Title: Pseudomonas putida KT2440 cell proteome over five days in minimal medium or lignin-derived liquor

Pseudomonas putida KT2440 was grown either in M9 minimal medium or in medium containing alkaline pretreated liquor, a lignin-rich stream from alkaline pretreatment of plant biomass that carries aromatic compounds such as vanillin and p-coumarate. Cell pellets were collected after one, three and five days and their proteins were analysed by label-free LC-MS/MS. P. putida is a soil bacterium studied as a chassis for converting lignin-derived aromatics into useful chemicals.

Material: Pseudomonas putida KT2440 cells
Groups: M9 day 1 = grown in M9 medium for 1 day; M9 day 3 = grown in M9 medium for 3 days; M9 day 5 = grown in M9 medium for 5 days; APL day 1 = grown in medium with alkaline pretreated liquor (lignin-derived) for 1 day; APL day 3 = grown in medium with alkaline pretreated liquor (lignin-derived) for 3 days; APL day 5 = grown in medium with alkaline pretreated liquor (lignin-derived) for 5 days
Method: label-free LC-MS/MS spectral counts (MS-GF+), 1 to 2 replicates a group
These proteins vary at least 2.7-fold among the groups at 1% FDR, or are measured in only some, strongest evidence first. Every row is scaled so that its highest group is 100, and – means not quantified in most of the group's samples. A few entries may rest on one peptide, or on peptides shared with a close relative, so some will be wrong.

id	name	M9 day 1	M9 day 3	M9 day 5	APL day 1	APL day 3	APL day 5
NP_745497.1	vanillin dehydrogenase	–	–	2	100	79	66
NP_746142.1	isocitrate dehydrogenase	100	20	4	93	26	15
NP_746614.1	hypothetical protein	3	–	–	100	93	79
NP_742213.1	CzcA family cobalt/zinc/cadmium efflux transporter permease	85	100	100	4	–	4
pedE	Quinoprotein alcohol dehydrogenase PedE	100	68	97	61	15	4
NP_744729.1	aldehyde dehydrogenase	3	–	–	100	80	71
NP_743897.1	glycine betaine ABC transporter substrate-binding protein	3	5	–	100	45	75
NP_742368.1	hypothetical protein	6	52	100	–	40	89
NP_744508.1	spore coat U domain-containing protein	98	52	49	100	13	6
NP_745914.1	hypothetical protein	100	28	–	73	5	5
NP_745628.1	enoly-coenzyme A hydratase/isomerase	64	27	14	100	7	7
NP_742718.1	pyruvate dehydrogenase	5	–	–	59	100	54
NP_745908.1	pyrroline-5-carboxylate reductase	100	56	30	63	30	7
NP_745758.1	isoquinoline 1-oxidoreductase subunit beta	10	–	–	90	100	89
NP_746492.1	flagellin FliC	62	60	100	59	17	15
NP_742475.1	membrane dipeptidase	8	28	26	100	78	80
NP_743659.1	OmpA/MotB domain-containing protein	14	26	29	21	100	94
NP_742370.1	prolyl-tRNA synthetase	23	87	100	14	71	73
acsA1	Acetyl-coenzyme A synthetase 1	74	27	14	100	54	37
NP_746559.1	hypothetical protein	85	41	21	100	73	42
mqo2	Probable malate:quinone oxidoreductase 2	100	100	94	26	18	20
NP_742403.1	peroxidase	100	69	52	71	28	18
NP_745300.1	universal stress protein	32	100	90	23	70	90
NP_743245.1	anti-oxidant AhpCTSA family protein	88	39	28	100	55	40
NP_744587.1	alkyl hydroperoxide reductase	85	30	20	100	66	72
NP_746165.1	dihydropyrimidine dehydrogenase	100	63	42	89	51	26
NP_744156.1	hypothetical protein	100	69	39	90	57	28
NP_746164.1	oxidoreductase	96	68	48	100	66	29
NP_746631.1	aerotaxis receptor	69	83	100	28	49	42
NP_746235.1	isocitrate lyase	95	60	34	100	71	51

Vanillin dehydrogenase, an aldehyde dehydrogenase and the beta subunit of isoquinoline 1-oxidoreductase were barely or not detected in M9 but were high at every APL time point, which fits induction of aromatic aldehyde oxidation by the liquor. Isocitrate dehydrogenase and isocitrate lyase were highest on day 1 in both media and declined afterwards, which is more likely a growth-phase effect than a medium effect. Most conditions have two biological replicates, but APL day 3 has only one.